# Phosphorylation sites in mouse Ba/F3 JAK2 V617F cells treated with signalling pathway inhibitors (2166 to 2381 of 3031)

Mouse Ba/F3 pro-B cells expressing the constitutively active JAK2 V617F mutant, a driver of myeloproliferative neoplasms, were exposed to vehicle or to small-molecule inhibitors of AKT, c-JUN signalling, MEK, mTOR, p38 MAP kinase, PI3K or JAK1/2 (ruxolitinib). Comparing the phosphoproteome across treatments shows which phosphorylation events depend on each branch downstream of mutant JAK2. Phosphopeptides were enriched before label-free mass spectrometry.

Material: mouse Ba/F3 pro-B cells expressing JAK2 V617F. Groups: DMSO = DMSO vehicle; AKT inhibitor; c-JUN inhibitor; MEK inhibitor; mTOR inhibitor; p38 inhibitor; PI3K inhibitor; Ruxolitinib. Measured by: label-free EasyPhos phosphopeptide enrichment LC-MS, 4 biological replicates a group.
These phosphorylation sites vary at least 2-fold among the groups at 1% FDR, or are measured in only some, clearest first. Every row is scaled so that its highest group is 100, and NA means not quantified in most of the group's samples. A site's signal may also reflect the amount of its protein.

gene,site,accession,name,DMSO,AKT inhibitor,c-JUN inhibitor,MEK inhibitor,mTOR inhibitor,p38 inhibitor,PI3K inhibitor,Ruxolitinib
Ccne2,S21,Q9Z238,G1/S-specific cyclin-E2,100,52,55,58,47,66,59,62
Brca1,S1154,P48754,Breast cancer type 1 susceptibility protein homolog,65,51,46,50,33,38,NA,100
Srrm1,S463,Q52KI8,Serine/arginine repetitive matrix protein 1,53,79,100,59,76,84,74,45
Smarca4,T1390,Q3TKT4,SWI/SNF-related matrix-associated actin-dependent regulator of chromatin subfamily A member 4,70,55,71,100,58,69,88,47
Slk,S377,O54988,STE20-like serine/threonine-protein kinase,NA,NA,NA,NA,NA,38,100,NA
Slc52a3,S266,Q9D6X5,"Solute carrier family 52, riboflavin transporter, member 3",85,67,92,81,100,78,53,32
Babam1,S53,Q3UI43,BRISC and BRCA1-A complex member 1,53,46,100,70,73,55,56,60
Bcl7a,S114,Q9CXE2,B-cell CLL/lymphoma 7 protein family member A,100,NA,58,65,48,57,NA,NA
Mcph1,S383,Q7TT79,Microcephalin,100,NA,47,NA,34,59,NA,NA
Ogfr,S554,Q99PG2,Opioid growth factor receptor,48,59,40,57,NA,49,NA,100
Srsf2,S208,Q62093,Serine/arginine-rich splicing factor 2,71,73,52,58,48,68,100,67
Bcl2l13,S300,P59017,Bcl-2-like protein 13,96,43,36,85,40,46,61,100
Pals2,S110,Q9JLB0,Protein PALS2,100,32,24,NA,NA,32,NA,64
Rps19bp1,T31,Q8C6B9,Active regulator of SIRT1,100,48,57,96,73,91,71,69
Npm1,T198,Q61937,Nucleophosmin,74,100,45,87,99,83,61,NA
Sec31a,S801,Q3UPL0,Protein transport protein Sec31A,97,70,NA,100,85,94,72,48
Ncapg,S1004,E9PWG6,"Non-SMC condensin I complex, subunit G",78,58,52,81,74,100,49,65
Prrc2a,S454,Q7TSC1,Protein PRRC2A,65,78,50,44,62,49,79,100
Tbc1d9b,S1149,Q5SVR0,TBC1 domain family member 9B,38,61,100,NA,83,NA,NA,82
Sfr1,S141,Q8BP27,Swi5-dependent recombination DNA repair protein 1 homolog,NA,37,NA,39,NA,NA,NA,100
Zc3h18,S838,Q0P678,Zinc finger CCCH domain-containing protein 18,66,40,34,85,51,100,87,46
Numa1,S1751 and/or S1754,E9Q7G0,Nuclear mitotic apparatus protein 1,56,89,54,100,85,99,81,43
Pak1ip1,S340,Q9DCE5,p21-activated protein kinase-interacting protein 1,38,NA,NA,44,NA,45,100,72
E2f3,S155 and/or S158,O35261,Transcription factor E2F3,48,100,NA,NA,66,63,90,51
Osbpl11,S182,Q8CI95,Oxysterol-binding protein-related protein 11,98,52,49,75,42,88,80,100
Ralgapa1,S385,Q6GYP7,Ral GTPase-activating protein subunit alpha-1,51,77,49,44,68,35,51,100
Kidins220,S1578,E9Q9B7,Kinase D-interacting substrate of 220 kDa,100,75,35,NA,NA,NA,NA,NA
Tbc1d5,S582,Q80XQ2,TBC1 domain family member 5,100,46,NA,36,NA,81,47,52
Sipa1l1,S1687,Q8C0T5,Signal-induced proliferation-associated 1-like protein 1,100,59,39,NA,NA,NA,61,96
Raly,S177,Q64012,RNA-binding protein Raly,65,64,100,97,83,77,58,43
Dph2,S191,Q9CR25,2-(3-amino-3-carboxypropyl)histidine synthase subunit 2,60,91,100,40,NA,NA,50,72
Gbf1,S1786,Q6DFZ1,Golgi-specific brefeldin A-resistance guanine nucleotide exchange factor 1,33,78,64,51,53,100,48,36
Skap2,S8,Q3UND0,Src kinase-associated phosphoprotein 2,60,60,NA,NA,100,61,28,NA
Eif4enif1,S563,Q9EST3,Eukaryotic translation initiation factor 4E transporter,67,75,72,74,100,82,46,84
Srsf5,S224,O35326,Serine/arginine-rich splicing factor 5,50,62,50,100,62,76,86,92
Ddx39a,T171,Q8VDW0,ATP-dependent RNA helicase DDX39A,NA,63,97,86,91,100,66,49
Lig1,S65,P37913,DNA ligase 1,69,69,76,47,61,40,100,64
Fsaf1,S7,Q8CIL4,40S small subunit processome assembly factor 1,85,80,100,39,62,90,52,91
Ube2o,S833,Q6ZPJ3,(E3-independent) E2 ubiquitin-conjugating enzyme UBE2O,61,65,NA,53,100,100,43,49
Foxk1,S285,P42128,Forkhead box protein K1,65,38,43,41,34,70,100,44
Rplp1,S104,P47955,Large ribosomal subunit protein P1,44,81,73,94,100,82,60,93
Mki67,T377,E9PVX6,Proliferation marker protein Ki-67,60,48,42,46,93,41,100,62
Atxn2l,S494,Q7TQH0,Ataxin-2-like protein,100,NA,NA,33,75,NA,NA,NA
Eif2ak3,S876,Q9Z2B5,Eukaryotic translation initiation factor 2-alpha kinase 3,99,69,78,75,100,65,43,NA
Mphosph10,S277,Q810V0,U3 small nucleolar ribonucleoprotein protein MPP10,44,86,100,56,66,83,67,97
Acin1,S413,Q9JIX8,Apoptotic chromatin condensation inducer in the nucleus,85,79,100,55,84,57,35,88
Pole4,S25,Q9CQ36,DNA polymerase epsilon subunit 4,NA,NA,41,NA,NA,NA,100,NA
Prkd2,S200,Q8BZ03,Serine/threonine-protein kinase D2,78,68,33,100,94,46,74,96
Brd8,S617,Q8R3B7,Bromodomain-containing protein 8,61,100,48,75,36,72,NA,47
Cic,S2284,Q924A2,Protein capicua homolog,100,51,NA,NA,NA,NA,NA,36
Hmgn5,S167,Q9JL35,High mobility group nucleosome-binding domain-containing protein 5,54,57,43,50,36,48,100,55
Ube2o,S82,Q6ZPJ3,(E3-independent) E2 ubiquitin-conjugating enzyme UBE2O,NA,100,98,63,NA,72,47,NA
Adam11,S691,Q9R1V4,Disintegrin and metalloproteinase domain-containing protein 11,NA,50,100,41,67,53,NA,32
Ccnt2,S596,E9QAF8,,51,54,59,55,61,60,100,50
Mybbp1a,S562,Q7TPV4,Myb-binding protein 1A,82,70,98,100,67,68,50,44
Cabin1,S2111,G3X8Q1,Calcineurin-binding protein cabin-1,62,57,64,46,47,33,65,100
Nucks1,T202,Q80XU3,Nuclear ubiquitous casein and cyclin-dependent kinase substrate 1,49,56,100,76,40,49,79,57
Slc45a4,S413,Q0P5V9,Solute carrier family 45 member 4,NA,32,NA,100,NA,33,NA,NA
Ecpas,S828,Q6PDI5,Proteasome adapter and scaffold protein ECM29,69,100,74,59,65,73,41,95
Wac,S511,Q924H7,WW domain-containing adapter protein with coiled-coil,76,56,44,92,49,100,59,53
Vav1,S182,P27870,Proto-oncogene vav,NA,NA,81,NA,83,56,100,37
Rrp1,S438,P56183,Ribosomal RNA processing protein 1 homolog A,80,100,47,79,74,67,77,86
Shank3,S482,Q4ACU6,SH3 and multiple ankyrin repeat domains protein 3,49,79,100,57,94,79,85,60
Arid3a,S77,Q62431,AT-rich interactive domain-containing protein 3A,NA,100,53,91,80,NA,100,NA
Nckap5,S128,E0CYQ5,NCK-associated protein 5,81,NA,75,63,74,63,100,43
Arhgap21,S438,Q6DFV3,Rho GTPase-activating protein 21,37,NA,NA,NA,NA,71,NA,100
Nedd4l,S332,Q8CFI0,E3 ubiquitin-protein ligase NEDD4-like,55,83,49,73,70,73,100,52
Chd2,S75,E9PZM4,Chromodomain-helicase-DNA-binding protein 2,58,52,64,100,44,51,42,58
Numa1,S1838,E9Q7G0,Nuclear mitotic apparatus protein 1,54,60,36,64,49,49,100,NA
Hnrnpa2b1,S149,O88569,Heterogeneous nuclear ribonucleoproteins A2/B1,76,96,100,39,76,88,40,40
Mdc1,T472,Q5PSV9,Mediator of DNA damage checkpoint protein 1,67,93,61,83,50,NA,48,100
C2cd2,S649,E9Q3C1,C2 domain-containing protein 2,92,72,76,39,71,100,50,73
Srp72,S620,F8VQC1,Signal recognition particle subunit SRP72,NA,NA,53,100,55,50,36,NA
Wiz,S1039,O88286,Protein Wiz,90,94,50,63,97,90,100,50
Zc3h18,S114,Q0P678,Zinc finger CCCH domain-containing protein 18,NA,80,64,76,53,NA,36,100
Kmt2b,T2079,O08550,Histone-lysine N-methyltransferase 2B,71,49,100,88,69,68,82,70
Gnl2,S647,Q99LH1,Nucleolar GTP-binding protein 2,70,58,87,100,56,88,84,49
Mapk6,S189,Q61532,Mitogen-activated protein kinase 6,NA,39,NA,NA,NA,NA,NA,100
Ranbp2,S2074,Q9ERU9,E3 SUMO-protein ligase RanBP2,NA,31,NA,NA,60,25,15,100
Spag9,S329,Q58A65,C-Jun-amino-terminal kinase-interacting protein 4,60,55,55,49,48,68,100,48
Tmx1,S260,Q8VBT0,Thioredoxin-related transmembrane protein 1,85,NA,86,NA,NA,100,57,40
Eya3,S234,P97480,Protein phosphatase EYA3,71,78,86,100,56,16,29,NA
Tra2a,S98,Q6PFR5,Transformer-2 protein homolog alpha,56,82,43,100,85,83,49,75
Slc9a1,S606,Q61165,Sodium/hydrogen exchanger 1,42,48,33,40,53,49,70,100
Golgb1,S2614,E9QAH1,Golgin B1,NA,69,90,NA,92,49,86,100
Dennd1b,S633,Q3U1T9,DENN domain-containing protein 1B,62,65,34,NA,88,100,43,60
Kat8,T45,Q9D1P2,Histone acetyltransferase KAT8,52,NA,NA,NA,NA,NA,NA,100
Rc3h1,S770 and/or S777,Q4VGL6,Roquin-1,57,46,36,NA,NA,100,NA,37
Prr12,S1372,E9PYL2,Proline-rich protein 12,55,100,78,54,83,48,41,89
Ksr1,T259,Q61097,Kinase suppressor of Ras 1,95,NA,52,39,74,100,60,63
Rb1,T819,P13405,Retinoblastoma-associated protein,91,82,53,100,77,77,46,80
Gins2,S182,Q9D600,DNA replication complex GINS protein PSF2,54,80,100,68,51,63,57,46
Smcr8,S488,Q3UMB5,Guanine nucleotide exchange protein SMCR8,63,58,55,49,53,51,73,100
H1-5,S18,P43276,Histone H1.5,100,NA,85,47,61,NA,NA,35
Supt16h,S982,Q920B9,FACT complex subunit SPT16,100,89,84,65,80,61,34,35
Sltm,S289,Q8CH25,SAFB-like transcription modulator,45,58,100,62,82,61,59,51
Jmy,S75,Q9QXM1,Junction-mediating and -regulatory protein,100,NA,NA,79,NA,NA,NA,33
Mark2,S390,Q05512,Serine/threonine-protein kinase MARK2,85,52,100,77,89,65,NA,45
Dot1l,S229,F7CVL0,"Histone-lysine N-methyltransferase, H3 lysine-79 specific",46,NA,79,100,NA,NA,56,39
Spen,S1581,Q62504,Msx2-interacting protein,51,40,100,NA,38,NA,66,65
Mark2,S568,Q05512,Serine/threonine-protein kinase MARK2,78,62,44,100,58,75,60,47
Fbxl20,T417,Q9CZV8,F-box/LRR-repeat protein 20,86,100,61,76,81,67,49,78
Pcm1,S110,Q9R0L6,Pericentriolar material 1 protein,90,87,47,100,92,75,79,79
Tsr1,S794,Q5SWD9,Pre-rRNA-processing protein TSR1 homolog,68,88,69,100,94,63,82,40
Map4,T658,P27546,Microtubule-associated protein 4,69,64,100,85,78,76,86,48
Xrcc5,S578,P27641,X-ray repair cross-complementing protein 5,70,87,100,64,91,68,44,47
Ndel1,S194 and/or S198,Q9ERR1,Nuclear distribution protein nudE-like 1,47,NA,73,NA,100,NA,NA,NA
Myo9b,S1218,Q9QY06,Unconventional myosin-IXb,100,NA,48,55,46,69,NA,64
Clspn,S785,Q80YR7,Claspin,49,66,50,52,77,61,100,81
Bclaf3,S78,A2AG58,BCLAF1 and THRAP3 family member 3,39,59,NA,65,100,70,70,52
Arid4a,S147,F8VPQ2,AT-rich interactive domain-containing protein 4A,80,NA,74,36,NA,62,100,100
Exosc5,S20,Q9CRA8,Exosome complex component RRP46,66,82,60,NA,70,64,44,100
Mcm6,S762,P97311,DNA replication licensing factor MCM6,55,89,100,75,75,62,48,53
Tax1bp1,S632,Q3UKC1,Tax1-binding protein 1 homolog,100,58,62,58,62,47,62,80
Polr2a,S1910,P08775,DNA-directed RNA polymerase II subunit RPB1,NA,97,86,21,100,NA,89,49
Psme3,S24,P61290,Proteasome activator complex subunit 3,65,43,72,NA,41,100,44,45
Nup98,S653,Q6PFD9,Nuclear pore complex protein Nup98-Nup96,68,47,92,94,100,55,55,53
Skp2,S64,Q9Z0Z3,S-phase kinase-associated protein 2,100,NA,51,73,41,52,47,58
Tmcc2,S461,Q80W04,Transmembrane and coiled-coil domains protein 2,100,72,54,65,35,66,48,77
Bms1,S805,Q6PGF5,"BMS1 homolog, ribosome assembly protein (Yeast)",48,77,52,65,78,57,100,53
Gnl2,S504,Q99LH1,Nucleolar GTP-binding protein 2,100,58,61,77,45,53,58,92
Pi4kb,S511,Q8BKC8,Phosphatidylinositol 4-kinase beta,100,34,59,53,60,82,44,57
Srp14,S45,P16254,Signal recognition particle 14 kDa protein,77,64,82,100,61,46,97,82
Crtc2,S86,Q3U182,CREB-regulated transcription coactivator 2,95,37,NA,NA,100,89,NA,NA
Myl12b,S20,Q3THE2,Myosin regulatory light chain 12B,66,100,56,48,79,70,49,90
Atrx,S84,Q61687,Transcriptional regulator ATRX,NA,58,80,100,65,40,45,49
Nsd3,S561,Q6P2L6,Histone-lysine N-methyltransferase NSD3,83,48,69,100,60,67,64,43
Tmem63b,S115,Q3TWI9,Mechanosensitive cation channel TMEM63B,86,100,73,48,83,NA,72,NA
Ttc7b,S681,E9Q6P5,Tetratricopeptide repeat protein 7B,40,59,55,100,56,49,NA,63
Pias2,S476 and/or S477 and/or S478,Q8C5D8,E3 SUMO-protein ligase PIAS2,100,NA,NA,NA,NA,45,NA,90
Gata2,S196,O09100,Endothelial transcription factor GATA-2,100,52,NA,56,40,NA,64,65
Vav1,T185,P27870,Proto-oncogene vav,55,48,79,53,100,75,69,41
Tax1bp1,S491,Q3UKC1,Tax1-binding protein 1 homolog,71,73,62,100,45,NA,58,64
Smarcad1,S489,Q04692,SWI/SNF-related matrix-associated actin-dependent regulator of chromatin subfamily A containing DEAD/H box 1,NA,59,100,61,46,55,NA,60
Zcchc8,S501,Q9CYA6,Zinc finger CCHC domain-containing protein 8,63,79,100,59,75,45,87,66
Tacc1,S401,Q6Y685,Transforming acidic coiled-coil-containing protein 1,85,80,64,52,68,100,50,81
Reps1,T543,O54916,RalBP1-associated Eps domain-containing protein 1,NA,49,NA,50,NA,100,NA,38
Etv6,S215,P97360,Transcription factor ETV6,17,NA,87,NA,100,24,37,NA
Suds3,S45,Q8BR65,Sin3 histone deacetylase corepressor complex component SDS3,48,60,86,54,57,44,100,72
Iws1,S198,Q8C1D8,Protein IWS1 homolog,46,86,67,53,57,45,100,NA
Lmnb1,S159,P14733,Lamin-B1,69,85,100,67,77,68,44,58
Hirip3,S331,Q8BLH7,HIRA-interacting protein 3,NA,NA,NA,100,NA,NA,49,37
Chd8,S551,Q09XV5,Chromodomain-helicase-DNA-binding protein 8,58,54,100,45,72,55,62,74
Rsf1,S873,E9Q4Y2,,69,60,NA,53,52,46,100,50
Cdca2,S420,Q14B71,Cell division cycle-associated protein 2,35,92,47,41,76,50,100,71
Bin1,S324,O08539,Myc box-dependent-interacting protein 1,100,63,NA,83,83,NA,80,41
Sap30bp,S113,Q02614,SAP30-binding protein,74,100,68,83,81,84,50,95
Itprid2,S640,Q922B9,Protein ITPRID2,73,79,64,58,63,53,47,100
Brd8,S658,Q8R3B7,Bromodomain-containing protein 8,41,100,NA,55,55,57,46,51
Ankrd17,S15,Q99NH0,Ankyrin repeat domain-containing protein 17,94,67,86,100,63,86,45,67
Tmem115,S320,Q9WUH1,Transmembrane protein 115,79,83,75,72,78,84,100,45
Sipa1l1,S288,Q8C0T5,Signal-induced proliferation-associated 1-like protein 1,67,60,37,100,61,62,35,57
Scaf4,S154,Q7TSH6,SR-related and CTD-associated factor 4,78,74,79,51,60,86,49,100
Lactb2,T237,Q99KR3,Endoribonuclease LACTB2,39,45,NA,NA,57,NA,NA,100
Atxn7l2,S571,B7ZCC4,Ataxin 7-like 2,82,41,NA,100,55,84,NA,59
Foxk1,T408,P42128,Forkhead box protein K1,99,NA,NA,30,NA,89,84,100
Rnf19b,S562,A2A7Q9,E3 ubiquitin-protein ligase RNF19B,NA,100,61,NA,74,69,40,NA
Tsc2,S1132,Q61037,Tuberin,85,66,37,49,80,100,47,44
Lrch4,S521,Q921G6,Leucine-rich repeat and calponin homology domain-containing protein 4,45,100,78,84,77,76,95,35
Lmnb1,S17,P14733,Lamin-B1,59,98,66,48,100,50,97,59
Nifk,T299,Q91VE6,MKI67 FHA domain-interacting nucleolar phosphoprotein,56,50,NA,56,53,51,100,61
Fas,S217,P25446,Tumor necrosis factor receptor superfamily member 6,NA,82,NA,NA,42,43,NA,100
Reps1,S475,O54916,RalBP1-associated Eps domain-containing protein 1,70,51,75,37,58,NA,100,66
Dcaf1,S254,Q80TR8,DDB1- and CUL4-associated factor 1,45,50,61,54,100,85,46,NA
Clint1,T316,Q99KN9,Clathrin interactor 1,57,87,42,54,60,90,100,66
Setd2,T1827,E9Q5F9,Histone-lysine N-methyltransferase SETD2,53,36,NA,59,100,65,NA,NA
Capza2,S9,P47754,F-actin-capping protein subunit alpha-2,46,62,100,63,74,70,65,61
Atxn2l,S562,Q7TQH0,Ataxin-2-like protein,23,NA,100,51,74,NA,88,27
Ncor1,S2348,Q60974,Nuclear receptor corepressor 1,63,100,71,42,89,64,47,61
Cic,S1343,Q924A2,Protein capicua homolog,56,NA,NA,100,NA,46,NA,84
Cert1,S125,Q9EQG9,Ceramide transfer protein,NA,60,70,100,76,NA,68,NA
Irf2bp1,S384,Q8R3Y8,Interferon regulatory factor 2-binding protein 1,68,74,54,80,42,99,100,53
Mki67,S2016,E9PVX6,Proliferation marker protein Ki-67,29,55,NA,100,77,44,55,27
Itpr2,S1709,Q9Z329,"Inositol 1,4,5-trisphosphate-gated calcium channel ITPR2",57,47,98,35,89,100,81,49
Wdr62,S32,Q3U3T8,WD repeat-containing protein 62,85,95,67,54,100,71,43,87
Bclaf1,S500,Q8K019,Bcl-2-associated transcription factor 1,NA,90,48,100,69,63,57,89
Tmpo,T163,Q61033,"Lamina-associated polypeptide 2, isoforms alpha/zeta",37,37,NA,NA,36,32,32,100
Srrm1,S838,Q52KI8,Serine/arginine repetitive matrix protein 1,39,71,75,72,72,69,96,100
Srrm2,S507,Q8BTI8,Serine/arginine repetitive matrix protein 2,NA,62,NA,NA,NA,58,100,19
Atad2b,S80,E9Q166,"ATPase family, AAA domain containing 2B",84,39,73,78,60,69,100,88
Cd44,S733,P15379,CD44 antigen,NA,NA,46,100,NA,43,NA,42
Cul4b,S149,A2A432,Cullin-4B,96,55,100,78,83,43,46,84
Ccdc86,S183,Q9JJ89,Coiled-coil domain-containing protein 86,60,84,50,49,49,78,NA,100
Chaf1a,T297,Q9QWF0,Chromatin assembly factor 1 subunit A,71,66,43,85,81,67,100,69
Bltp1,S2601,A2AAE1,Bridge-like lipid transfer protein family member 1,77,85,NA,82,40,79,NA,100
Pcm1,S780,Q9R0L6,Pericentriolar material 1 protein,42,73,51,78,94,55,63,100
Maskbp3,S558,F6RUI8,Multiple ankyrin repeats single KH domain binding protein 3,NA,NA,NA,NA,44,100,51,41
Nktr,S1148,P30415,NK-tumor recognition protein,38,73,100,80,77,70,NA,NA
Ccdc43,T137,Q9CR29,Coiled-coil domain-containing protein 43,NA,48,86,100,NA,46,NA,NA
Rbbp8,S326,Q80YR6,DNA endonuclease RBBP8,100,57,55,64,55,68,65,48
Prp4k,Y849,Q61136,Serine/threonine-protein kinase PRP4 homolog,52,NA,100,40,100,94,NA,NA
Ncl,S403,P09405,Nucleolin,69,91,65,90,60,100,48,93
Nktr,S255,P30415,NK-tumor recognition protein,69,60,43,77,57,78,57,100
Eefsec,S524,Q9JHW4,Selenocysteine-specific elongation factor,65,65,96,67,100,67,42,40
Fnbp4,S443,Q6ZQ03,Formin-binding protein 4,100,82,67,80,86,78,77,45
Ncor1,S1004,Q60974,Nuclear receptor corepressor 1,48,56,43,79,40,100,44,38
Wdr43,S658,Q6ZQL4,WD repeat-containing protein 43,50,62,96,76,73,45,100,76
Rapgef1,S311,Q91ZZ2,CRK SH3-binding GNRP,84,68,89,100,49,87,85,60
Mier1,S372,Q5UAK0,Mesoderm induction early response protein 1,NA,85,47,41,89,27,100,NA
Zfc3h1,S956,B2RT41,"Zinc finger, C3H1-type containing",41,62,84,64,80,NA,NA,100
Card9,S451,A2AIV8,Caspase recruitment domain-containing protein 9,65,100,65,62,95,72,57,47
Kdm5c,S301,P41230,Lysine-specific demethylase 5C,NA,37,100,53,76,53,46,NA
Mios,S766,Q8VE19,GATOR2 complex protein MIOS,100,67,39,NA,39,75,76,NA
Ncaph,T655,Q8C156,Condensin complex subunit 2,78,53,NA,100,39,67,72,55
Ice1,T1577,E9Q286,Little elongation complex subunit 1,100,43,59,54,86,73,64,65
Ddx21,S538,Q9JIK5,Nucleolar RNA helicase 2,96,58,76,100,48,61,60,55
Dock10,S1236,Q8BZN6,Dedicator of cytokinesis protein 10,67,89,53,90,100,73,48,87
Mcm5,S315,P49718,DNA replication licensing factor MCM5,NA,100,NA,37,NA,NA,NA,NA
Hexim2,S75,Q3TVI4,Protein HEXIM2,86,76,37,69,100,57,64,80
Cdyl,S211,Q9WTK2,Chromodomain Y-like protein,42,46,100,NA,78,40,51,30
Eif3c,T7,Q8R1B4,Eukaryotic translation initiation factor 3 subunit C,51,61,62,69,44,68,41,100
Rbm17,S169,Q8JZX4,Splicing factor 45,45,84,NA,42,50,NA,NA,100
Ei24,S326,Q61070,Etoposide-induced protein 2.4,83,89,48,88,94,59,100,91
Hbp1,S135,Q8R316,HMG box-containing protein 1,98,50,NA,100,72,91,NA,NA
Arhgap21,S1729,Q6DFV3,Rho GTPase-activating protein 21,84,NA,NA,NA,100,NA,54,38
Suds3,S53,Q8BR65,Sin3 histone deacetylase corepressor complex component SDS3,48,60,86,54,57,44,100,72